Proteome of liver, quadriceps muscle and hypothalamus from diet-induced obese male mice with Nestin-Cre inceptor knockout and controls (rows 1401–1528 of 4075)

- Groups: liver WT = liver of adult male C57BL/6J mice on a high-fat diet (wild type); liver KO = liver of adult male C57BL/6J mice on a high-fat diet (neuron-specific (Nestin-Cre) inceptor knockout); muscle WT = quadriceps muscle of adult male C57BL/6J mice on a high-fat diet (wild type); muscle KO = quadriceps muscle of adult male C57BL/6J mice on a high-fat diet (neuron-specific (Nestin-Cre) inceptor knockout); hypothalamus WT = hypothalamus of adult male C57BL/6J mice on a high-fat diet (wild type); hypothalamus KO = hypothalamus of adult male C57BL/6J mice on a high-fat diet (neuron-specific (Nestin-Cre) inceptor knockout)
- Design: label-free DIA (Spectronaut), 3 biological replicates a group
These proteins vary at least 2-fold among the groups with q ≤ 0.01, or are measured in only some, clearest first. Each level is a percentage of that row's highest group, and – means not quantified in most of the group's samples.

- Pomgnt2 Protein O-linked-mannose beta-1,4-N-acetylglucosaminyltransferase 2 [Q8BW41]	liver WT = –, liver KO = 4, muscle WT = 27, muscle KO = 29, hypothalamus WT = 100, hypothalamus KO = 83
- Reep6 Receptor expression-enhancing protein 6 [Q9JM62]	liver WT = 88, liver KO = 100, muscle WT = –, muscle KO = –, hypothalamus WT = 4, hypothalamus KO = 3
- Iyd Iodotyrosine deiodinase 1 [Q9DCX8]	liver WT = 100, liver KO = 38, muscle WT = –, muscle KO = –, hypothalamus WT = 3, hypothalamus KO = –
- Gspt1 Eukaryotic peptide chain release factor GTP-binding subunit ERF3A [Q8R050]	liver WT = 57, liver KO = 37, muscle WT = 19, muscle KO = 8, hypothalamus WT = 100, hypothalamus KO = 96
- Tpd52l1 Tumor protein D53 [O54818]	liver WT = 10, liver KO = 16, muscle WT = 95, muscle KO = 47, hypothalamus WT = 100, hypothalamus KO = 91
- Msrb1 Methionine-R-sulfoxide reductase B1 [Q9JLC3]	liver WT = 100, liver KO = 83, muscle WT = 16, muscle KO = –, hypothalamus WT = 10, hypothalamus KO = 7
- Rps6ka5 Ribosomal protein S6 kinase alpha-5 [Q8C050]	liver WT = 9, liver KO = 17, muscle WT = 79, muscle KO = 34, hypothalamus WT = 75, hypothalamus KO = 100
- Serpinc1 Antithrombin-III [P32261]	liver WT = 100, liver KO = 85, muscle WT = 70, muscle KO = 75, hypothalamus WT = 23, hypothalamus KO = 19
- Dctn3 Dynactin subunit 3 [Q9Z0Y1]	liver WT = 13, liver KO = 10, muscle WT = 18, muscle KO = 27, hypothalamus WT = 100, hypothalamus KO = 95
- Sumf1 Formylglycine-generating enzyme [Q8R0F3]	liver WT = 42, liver KO = 67, muscle WT = 100, muscle KO = 73, hypothalamus WT = 14, hypothalamus KO = 5
- Pnkp Bifunctional polynucleotide phosphatase/kinase [Q9JLV6]	liver WT = 68, liver KO = 76, muscle WT = 84, muscle KO = 100, hypothalamus WT = 16, hypothalamus KO = 15
- Eif4a1 Eukaryotic initiation factor 4A-I [P60843]	liver WT = 100, liver KO = 77, muscle WT = 13, muscle KO = 16, hypothalamus WT = 30, hypothalamus KO = 30
- Ube2n Ubiquitin-conjugating enzyme E2 N [P61089]	liver WT = 25, liver KO = 23, muscle WT = 95, muscle KO = 100, hypothalamus WT = 83, hypothalamus KO = 73
- Anp32a Acidic leucine-rich nuclear phosphoprotein 32 family member A [O35381]	liver WT = 82, liver KO = 87, muscle WT = 12, muscle KO = 20, hypothalamus WT = 100, hypothalamus KO = 94
- Yipf5 Protein YIPF5 [Q9EQQ2]	liver WT = 100, liver KO = 84, muscle WT = 13, muscle KO = 15, hypothalamus WT = 37, hypothalamus KO = 32
- Arpc4 Actin-related protein 2/3 complex subunit 4 [P59999]	liver WT = 60, liver KO = 38, muscle WT = 17, muscle KO = 15, hypothalamus WT = 97, hypothalamus KO = 100
- Oat Ornithine aminotransferase, mitochondrial [P29758]	liver WT = 94, liver KO = 100, muscle WT = 23, muscle KO = 22, hypothalamus WT = 17, hypothalamus KO = 16
- Aimp2 Aminoacyl tRNA synthase complex-interacting multifunctional protein 2 [Q8R010]	liver WT = 47, liver KO = 44, muscle WT = 100, muscle KO = 79, hypothalamus WT = 16, hypothalamus KO = 17
- Isoc2a Isochorismatase domain-containing protein 2A [P85094]	liver WT = 100, liver KO = 92, muscle WT = 15, muscle KO = 9, hypothalamus WT = 30, hypothalamus KO = 41
- Akr1b10 Aldo-keto reductase family 1, member B10 (aldose reductase) [G5E895]	liver WT = 13, liver KO = 8, muscle WT = 69, muscle KO = 100, hypothalamus WT = 10, hypothalamus KO = 9
- Cyp2d26 Isoform of Q8CIM7, Cytochrome P450 2D26 [A0A0R4IZY2]	liver WT = 100, liver KO = 49, muscle WT = 3, muscle KO = –, hypothalamus WT = 4, hypothalamus KO = 8
- Cgn Isoform of P59242, Myosin_tail_1 domain-containing protein [A0A5F8MPT6]	liver WT = 100, liver KO = 69, muscle WT = –, muscle KO = –, hypothalamus WT = 21, hypothalamus KO = 17
- Ahcyl2 Putative adenosylhomocysteinase 3 [Q68FL4]	liver WT = 7, liver KO = 9, muscle WT = –, muscle KO = –, hypothalamus WT = 95, hypothalamus KO = 100
- Slc6a12 Isoform of P31651, Transporter [Q8VCS9]	liver WT = 7, liver KO = 8, muscle WT = 30, muscle KO = 31, hypothalamus WT = 100, hypothalamus KO = 97
- Nectin1 Nectin-1 [Q9JKF6]	liver WT = 14, liver KO = 9, muscle WT = –, muscle KO = –, hypothalamus WT = 93, hypothalamus KO = 100
- Ostf1 Osteoclast-stimulating factor 1 [Q62422]	liver WT = 82, liver KO = 83, muscle WT = 93, muscle KO = 100, hypothalamus WT = 15, hypothalamus KO = 19
- Hdhd2 Haloacid dehalogenase-like hydrolase domain-containing protein 2 [Q3UGR5]	liver WT = 14, liver KO = 15, muscle WT = 51, muscle KO = 54, hypothalamus WT = 100, hypothalamus KO = 94
- Cep170 Centrosomal protein of 170 kDa [Q6A065]	liver WT = 9, liver KO = 9, muscle WT = 27, muscle KO = 8, hypothalamus WT = 100, hypothalamus KO = 98
- Gba2 Non-lysosomal glucosylceramidase [Q69ZF3]	liver WT = 14, liver KO = 8, muscle WT = –, muscle KO = –, hypothalamus WT = 97, hypothalamus KO = 100
- Stx12 Syntaxin-12 [Q9ER00]	liver WT = 11, liver KO = 5, muscle WT = –, muscle KO = 9, hypothalamus WT = 100, hypothalamus KO = 96
- Abcg2 Broad substrate specificity ATP-binding cassette transporter ABCG2 [Q7TMS5]	liver WT = 95, liver KO = 100, muscle WT = 36, muscle KO = 32, hypothalamus WT = 16, hypothalamus KO = 21
- Bcar1 Breast cancer anti-estrogen resistance protein 1 [Q61140]	liver WT = 16, liver KO = 9, muscle WT = 55, muscle KO = 100, hypothalamus WT = 31, hypothalamus KO = 32
- Otud6b Deubiquitinase OTUD6B [Q8K2H2]	liver WT = 20, liver KO = 16, muscle WT = 81, muscle KO = 100, hypothalamus WT = 26, hypothalamus KO = 22
- Lypla1 Acyl-protein thioesterase 1 [P97823]	liver WT = 87, liver KO = 94, muscle WT = 100, muscle KO = 78, hypothalamus WT = 20, hypothalamus KO = 19
- Sucla2 Succinate--CoA ligase [ADP-forming] subunit beta, mitochondrial [Q9Z2I9]	liver WT = 26, liver KO = 21, muscle WT = 96, muscle KO = 100, hypothalamus WT = 46, hypothalamus KO = 46
- Mtmr2 Phosphatidylinositol-3,5-bisphosphate 3-phosphatase MTMR2 [Q9Z2D1]	liver WT = 11, liver KO = 6, muscle WT = –, muscle KO = –, hypothalamus WT = 66, hypothalamus KO = 100
- Rpn2 Dolichyl-diphosphooligosaccharide--protein glycosyltransferase subunit 2 [Q9DBG6]	liver WT = 100, liver KO = 73, muscle WT = 18, muscle KO = 21, hypothalamus WT = 18, hypothalamus KO = 18
- Cpe Carboxypeptidase E [Q00493]	liver WT = –, liver KO = –, muscle WT = 15, muscle KO = 12, hypothalamus WT = 100, hypothalamus KO = 99
- Vps4a Vacuolar protein sorting-associated protein 4A [Q8VEJ9]	liver WT = 16, liver KO = 18, muscle WT = 100, muscle KO = 98, hypothalamus WT = 55, hypothalamus KO = 49
- Rpl32 Large ribosomal subunit protein eL32 [P62911]	liver WT = 84, liver KO = 100, muscle WT = 48, muscle KO = 52, hypothalamus WT = 13, hypothalamus KO = 14
- Bcr Breakpoint cluster region protein [Q6PAJ1]	liver WT = 8, liver KO = 6, muscle WT = –, muscle KO = –, hypothalamus WT = 100, hypothalamus KO = 98
- Slc25a3 Solute carrier family 25 member 3 [Q8VEM8]	liver WT = 17, liver KO = 17, muscle WT = 84, muscle KO = 100, hypothalamus WT = 36, hypothalamus KO = 41
- Pgs1 CDP-diacylglycerol--glycerol-3-phosphate 3-phosphatidyltransferase, mitochondrial [Q8BHF7]	liver WT = 15, liver KO = 15, muscle WT = 18, muscle KO = 13, hypothalamus WT = 100, hypothalamus KO = 97
- Tbc1d17 TBC1 domain family member 17 [Q8BYH7]	liver WT = 16, liver KO = 19, muscle WT = 88, muscle KO = 100, hypothalamus WT = 38, hypothalamus KO = 40
- Abhd16a Phosphatidylserine lipase ABHD16A [Q9Z1Q2]	liver WT = 20, liver KO = 23, muscle WT = 100, muscle KO = 94, hypothalamus WT = 37, hypothalamus KO = 38
- Lpcat3 Lysophospholipid acyltransferase 5 [Q91V01]	liver WT = 100, liver KO = 82, muscle WT = 39, muscle KO = 47, hypothalamus WT = 16, hypothalamus KO = 26
- Ndufa5 NADH dehydrogenase [ubiquinone] 1 alpha subcomplex subunit 5 [Q9CPP6]	liver WT = 20, liver KO = 14, muscle WT = 66, muscle KO = 100, hypothalamus WT = 35, hypothalamus KO = 34
- Ptbp1 Polypyrimidine tract-binding protein 1 [P17225]	liver WT = 100, liver KO = 91, muscle WT = 14, muscle KO = 15, hypothalamus WT = 18, hypothalamus KO = 17
- Pals2 Protein PALS2 [Q9JLB0]	liver WT = 19, liver KO = 17, muscle WT = 21, muscle KO = 23, hypothalamus WT = 100, hypothalamus KO = 95
- Atp5po ATP synthase peripheral stalk subunit OSCP, mitochondrial [Q9DB20]	liver WT = 27, liver KO = 27, muscle WT = 85, muscle KO = 100, hypothalamus WT = 17, hypothalamus KO = 16
- Pfdn6 Prefoldin subunit 6 [Q03958]	liver WT = 15, liver KO = 16, muscle WT = 23, muscle KO = 27, hypothalamus WT = 100, hypothalamus KO = 84
- Stip1 Stress-induced-phosphoprotein 1 [Q60864]	liver WT = 20, liver KO = 17, muscle WT = 24, muscle KO = 26, hypothalamus WT = 100, hypothalamus KO = 100
- Eri3 ERI1 exoribonuclease 3 [Q8C460]	liver WT = 3, liver KO = –, muscle WT = 45, muscle KO = 17, hypothalamus WT = 87, hypothalamus KO = 100
- Pf4 Platelet factor 4 [Q9Z126]	liver WT = 100, liver KO = 84, muscle WT = 31, muscle KO = 31, hypothalamus WT = 12, hypothalamus KO = 3
- Gnas Guanine nucleotide-binding protein G(s) subunit alpha isoforms short [P63094]	liver WT = 22, liver KO = 21, muscle WT = 36, muscle KO = 36, hypothalamus WT = 100, hypothalamus KO = 93
- Serinc1 Serine incorporator 1 [Q9QZI8]	liver WT = 5, liver KO = 7, muscle WT = –, muscle KO = –, hypothalamus WT = 89, hypothalamus KO = 100
- Wbp2 WW domain-binding protein 2 [P97765]	liver WT = 25, liver KO = 26, muscle WT = 30, muscle KO = 16, hypothalamus WT = 100, hypothalamus KO = 94
- Sparc SPARC [P07214]	liver WT = 10, liver KO = 16, muscle WT = 12, muscle KO = –, hypothalamus WT = 100, hypothalamus KO = 89
- Serpine2 Glia-derived nexin [Q07235]	liver WT = 11, liver KO = 7, muscle WT = 100, muscle KO = 54, hypothalamus WT = 68, hypothalamus KO = 55
- Chuk Inhibitor of nuclear factor kappa-B kinase subunit alpha [Q60680]	liver WT = 100, liver KO = 84, muscle WT = –, muscle KO = –, hypothalamus WT = 12, hypothalamus KO = 9
- Sae1 SUMO-activating enzyme subunit 1 [Q9R1T2]	liver WT = 18, liver KO = 16, muscle WT = –, muscle KO = 13, hypothalamus WT = 100, hypothalamus KO = 100
- Sema4a Semaphorin-4A [Q62178]	liver WT = 11, liver KO = 7, muscle WT = 100, muscle KO = 81, hypothalamus WT = 98, hypothalamus KO = 87
- Dennd4b DENN domain-containing protein 4B [Q3U1Y4]	liver WT = 5, liver KO = 11, muscle WT = 94, muscle KO = 100, hypothalamus WT = 51, hypothalamus KO = 47
- Dync1li1 Cytoplasmic dynein 1 light intermediate chain 1 [Q8R1Q8]	liver WT = 21, liver KO = 20, muscle WT = 40, muscle KO = 42, hypothalamus WT = 100, hypothalamus KO = 88
- Pdhb Pyruvate dehydrogenase E1 component subunit beta, mitochondrial [Q9D051]	liver WT = 24, liver KO = 17, muscle WT = 100, muscle KO = 86, hypothalamus WT = 87, hypothalamus KO = 89
- Srsf3 Serine/arginine-rich splicing factor 3 [P84104]	liver WT = 80, liver KO = 79, muscle WT = 19, muscle KO = 23, hypothalamus WT = 100, hypothalamus KO = 81
- Wdr1 WD repeat-containing protein 1 [O88342]	liver WT = 30, liver KO = 22, muscle WT = 49, muscle KO = 49, hypothalamus WT = 100, hypothalamus KO = 98
- Tbc1d24 TBC1 domain family member 24 [Q3UUG6]	liver WT = 18, liver KO = 24, muscle WT = 24, muscle KO = 34, hypothalamus WT = 88, hypothalamus KO = 100
- Pck2 Phosphoenolpyruvate carboxykinase [GTP], mitochondrial [Q8BH04]	liver WT = 24, liver KO = 36, muscle WT = 13, muscle KO = 13, hypothalamus WT = 100, hypothalamus KO = 94
- Nf2 Merlin [P46662]	liver WT = 15, liver KO = 6, muscle WT = –, muscle KO = –, hypothalamus WT = 100, hypothalamus KO = 93
- Prkaca cAMP-dependent protein kinase catalytic subunit alpha [P05132]	liver WT = 7, liver KO = 7, muscle WT = 98, muscle KO = 100, hypothalamus WT = 25, hypothalamus KO = 22
- Ddx18 ATP-dependent RNA helicase DDX18 [Q8K363]	liver WT = 27, liver KO = 12, muscle WT = –, muscle KO = 100, hypothalamus WT = 3, hypothalamus KO = 6
- Sephs1 Selenide, water dikinase 1 [Q8BH69]	liver WT = 79, liver KO = 100, muscle WT = 84, muscle KO = 65, hypothalamus WT = 20, hypothalamus KO = 15
- Aass Alpha-aminoadipic semialdehyde synthase, mitochondrial [Q99K67]	liver WT = 90, liver KO = 100, muscle WT = –, muscle KO = –, hypothalamus WT = 12, hypothalamus KO = 16
- Snx15 Sorting nexin-15 [Q91WE1]	liver WT = 98, liver KO = 6, muscle WT = –, muscle KO = –, hypothalamus WT = 100, hypothalamus KO = 99
- Hmbs Porphobilinogen deaminase [P22907]	liver WT = 93, liver KO = 100, muscle WT = 42, muscle KO = 59, hypothalamus WT = 15, hypothalamus KO = 15
- Rpl21 Large ribosomal subunit protein eL21 [O09167]	liver WT = 100, liver KO = 87, muscle WT = 41, muscle KO = 49, hypothalamus WT = 22, hypothalamus KO = 21
- Cbr4 3-oxoacyl-[acyl-carrier-protein] reductase [Q91VT4]	liver WT = 100, liver KO = 91, muscle WT = 70, muscle KO = 61, hypothalamus WT = 20, hypothalamus KO = 18
- C1qb Complement C1q subcomponent subunit B [P14106]	liver WT = 6, liver KO = 7, muscle WT = –, muscle KO = –, hypothalamus WT = 96, hypothalamus KO = 100
- Mdh2 Malate dehydrogenase, mitochondrial [P08249]	liver WT = 18, liver KO = 16, muscle WT = 84, muscle KO = 100, hypothalamus WT = 66, hypothalamus KO = 56
- Ncdn Neurochondrin [Q9Z0E0]	liver WT = 2, liver KO = 2, muscle WT = 13, muscle KO = 11, hypothalamus WT = 18, hypothalamus KO = 100
- Septin8 Septin-8 [Q8CHH9]	liver WT = 9, liver KO = 8, muscle WT = 11, muscle KO = 11, hypothalamus WT = 100, hypothalamus KO = 95
- Grn Progranulin [P28798]	liver WT = 44, liver KO = 100, muscle WT = 11, muscle KO = 27, hypothalamus WT = 8, hypothalamus KO = 10
- Ddx17 Probable ATP-dependent RNA helicase DDX17 [Q501J6]	liver WT = 30, liver KO = 25, muscle WT = 19, muscle KO = 16, hypothalamus WT = 91, hypothalamus KO = 100
- Pir Pirin [Q9D711]	liver WT = 85, liver KO = 99, muscle WT = 100, muscle KO = 63, hypothalamus WT = 19, hypothalamus KO = 18
- Tom1l2 TOM1-like protein 2 [Q5SRX1]	liver WT = 7, liver KO = 4, muscle WT = 19, muscle KO = 20, hypothalamus WT = 100, hypothalamus KO = 69
- Gstm7 Isoform of Q80W21, Glutathione transferase [D3YVP5]	liver WT = 22, liver KO = 100, muscle WT = 2, muscle KO = –, hypothalamus WT = 60, hypothalamus KO = 47
- Dnm3 Dynamin-3 [Q8BZ98]	liver WT = 18, liver KO = 22, muscle WT = 34, muscle KO = 29, hypothalamus WT = 100, hypothalamus KO = 96
- Prmt7 Protein arginine N-methyltransferase 7 [Q922X9]	liver WT = 11, liver KO = 11, muscle WT = 87, muscle KO = 100, hypothalamus WT = 40, hypothalamus KO = 38
- Txndc5 Thioredoxin domain-containing protein 5 [Q91W90]	liver WT = 100, liver KO = 96, muscle WT = 39, muscle KO = 37, hypothalamus WT = 24, hypothalamus KO = 20
- Stat2 Isoform of Q9WVL2, Signal transducer and activator of transcription [Q9QXJ2]	liver WT = 100, liver KO = 91, muscle WT = –, muscle KO = –, hypothalamus WT = 8, hypothalamus KO = 3
- Ppp1r21 Protein phosphatase 1 regulatory subunit 21 [Q3TDD9]	liver WT = 42, liver KO = 61, muscle WT = 18, muscle KO = 17, hypothalamus WT = 100, hypothalamus KO = 93
- Akr1c13 Aldo-keto reductase family 1 member C13 [Q8VC28]	liver WT = 100, liver KO = 82, muscle WT = –, muscle KO = –, hypothalamus WT = 3, hypothalamus KO = 14
- Arpc2 Actin-related protein 2/3 complex subunit 2 [Q9CVB6]	liver WT = 52, liver KO = 54, muscle WT = 21, muscle KO = 20, hypothalamus WT = 100, hypothalamus KO = 96
- Atp2a2 Sarcoplasmic/endoplasmic reticulum calcium ATPase 2 [O55143]	liver WT = 34, liver KO = 27, muscle WT = 20, muscle KO = 9, hypothalamus WT = 100, hypothalamus KO = 95
- Rpl18a Large ribosomal subunit protein eL20 [P62717]	liver WT = 100, liver KO = 91, muscle WT = 69, muscle KO = 70, hypothalamus WT = 19, hypothalamus KO = 22
- Vta1 Vacuolar protein sorting-associated protein VTA1 homolog [Q9CR26]	liver WT = 21, liver KO = 13, muscle WT = 33, muscle KO = 26, hypothalamus WT = 100, hypothalamus KO = 100
- Gak Cyclin-G-associated kinase [Q99KY4]	liver WT = 23, liver KO = 39, muscle WT = 6, muscle KO = –, hypothalamus WT = 100, hypothalamus KO = 95
- Gss Glutathione synthetase [P51855]	liver WT = 74, liver KO = 100, muscle WT = 9, muscle KO = 16, hypothalamus WT = 31, hypothalamus KO = 33
- Canx Calnexin [P35564]	liver WT = 50, liver KO = 46, muscle WT = 16, muscle KO = 17, hypothalamus WT = 97, hypothalamus KO = 100
- Hadhb Trifunctional enzyme subunit beta, mitochondrial [Q99JY0]	liver WT = 54, liver KO = 47, muscle WT = 68, muscle KO = 100, hypothalamus WT = 14, hypothalamus KO = 14
- Maoa Amine oxidase [flavin-containing] A [Q64133]	liver WT = 15, liver KO = 15, muscle WT = 21, muscle KO = 19, hypothalamus WT = 92, hypothalamus KO = 100
- Gmds GDP-mannose 4,6 dehydratase [Q8K0C9]	liver WT = 12, liver KO = 8, muscle WT = –, muscle KO = –, hypothalamus WT = 98, hypothalamus KO = 100
- Acta1 Actin, alpha skeletal muscle [P68134]	liver WT = –, liver KO = 4, muscle WT = 33, muscle KO = 100, hypothalamus WT = 5, hypothalamus KO = –
- Atl2 Atlastin-2 [Q6PA06]	liver WT = 18, liver KO = 18, muscle WT = 100, muscle KO = 95, hypothalamus WT = 17, hypothalamus KO = 19
- Ptma Prothymosin alpha [P26350]	liver WT = 93, liver KO = 89, muscle WT = 15, muscle KO = 14, hypothalamus WT = 97, hypothalamus KO = 100
- Bod1 Biorientation of chromosomes in cell division protein 1 [Q5SQY2]	liver WT = 12, liver KO = 21, muscle WT = 100, muscle KO = 90, hypothalamus WT = 27, hypothalamus KO = 30
- Copb1 Coatomer subunit beta [Q9JIF7]	liver WT = 100, liver KO = 94, muscle WT = 19, muscle KO = 19, hypothalamus WT = 26, hypothalamus KO = 26
- Rpl27 Large ribosomal subunit protein eL27 [P61358]	liver WT = 87, liver KO = 100, muscle WT = 43, muscle KO = 45, hypothalamus WT = 20, hypothalamus KO = 19
- Coq3 Ubiquinone biosynthesis O-methyltransferase, mitochondrial [Q8BMS4]	liver WT = 42, liver KO = 36, muscle WT = 89, muscle KO = 100, hypothalamus WT = 13, hypothalamus KO = 16
- Rab27a Ras-related protein Rab-27A [Q9ERI2]	liver WT = –, liver KO = 9, muscle WT = –, muscle KO = –, hypothalamus WT = 100, hypothalamus KO = 90
- Trim28 Transcription intermediary factor 1-beta [Q62318]	liver WT = 39, liver KO = 38, muscle WT = 21, muscle KO = 20, hypothalamus WT = 100, hypothalamus KO = 91
- Cfb Complement factor B [P04186]	liver WT = 99, liver KO = 100, muscle WT = 95, muscle KO = 69, hypothalamus WT = 14, hypothalamus KO = 13
- Atp6ap1 V-type proton ATPase subunit S1 [Q9R1Q9]	liver WT = 7, liver KO = 8, muscle WT = –, muscle KO = –, hypothalamus WT = 100, hypothalamus KO = 89
- Odr4 Protein odr-4 homolog [Q4PJX1]	liver WT = 87, liver KO = 74, muscle WT = 97, muscle KO = 100, hypothalamus WT = 17, hypothalamus KO = 21
- Dner Delta and Notch-like epidermal growth factor-related receptor [Q8JZM4]	liver WT = 9, liver KO = 6, muscle WT = 100, muscle KO = 31, hypothalamus WT = 8, hypothalamus KO = 3
- Hmg20a High mobility group protein 20A [Q9DC33]	liver WT = 6, liver KO = 9, muscle WT = –, muscle KO = –, hypothalamus WT = 100, hypothalamus KO = 100
- Prnp Major prion protein [P04925]	liver WT = –, liver KO = 3, muscle WT = 10, muscle KO = 8, hypothalamus WT = 100, hypothalamus KO = 100
- Akap12 A-kinase anchor protein 12 [Q9WTQ5]	liver WT = 6, liver KO = 9, muscle WT = 25, muscle KO = 22, hypothalamus WT = 100, hypothalamus KO = 97
- Shpk Sedoheptulokinase [Q9D5J6]	liver WT = 100, liver KO = 95, muscle WT = –, muscle KO = –, hypothalamus WT = 9, hypothalamus KO = 8
- Brsk1 Serine/threonine-protein kinase BRSK1 [Q5RJI5]	liver WT = –, liver KO = 7, muscle WT = –, muscle KO = –, hypothalamus WT = 92, hypothalamus KO = 100
- Arhgap17 Rho GTPase-activating protein 17 [Q3UIA2]	liver WT = 84, liver KO = 78, muscle WT = 100, muscle KO = 74, hypothalamus WT = 18, hypothalamus KO = 21
- Pin4 Peptidyl-prolyl cis-trans isomerase NIMA-interacting 4 [Q9CWW6]	liver WT = 37, liver KO = 43, muscle WT = 100, muscle KO = 86, hypothalamus WT = 16, hypothalamus KO = 15
- Folh1 Glutamate carboxypeptidase 2 [O35409]	liver WT = –, liver KO = –, muscle WT = 5, muscle KO = 10, hypothalamus WT = 86, hypothalamus KO = 100
- F5 Coagulation factor V [O88783]	liver WT = 100, liver KO = 69, muscle WT = –, muscle KO = –, hypothalamus WT = 5, hypothalamus KO = 6
- Eef2k Eukaryotic elongation factor 2 kinase [O08796]	liver WT = 19, liver KO = 28, muscle WT = 100, muscle KO = 68, hypothalamus WT = 9, hypothalamus KO = 7
- Scyl3 Protein-associating with the carboxyl-terminal domain of ezrin [Q9DBQ7]	liver WT = 61, liver KO = 55, muscle WT = 23, muscle KO = 100, hypothalamus WT = 6, hypothalamus KO = 5
- Npm1 Nucleophosmin [Q61937]	liver WT = 32, liver KO = 23, muscle WT = 12, muscle KO = 12, hypothalamus WT = 100, hypothalamus KO = 98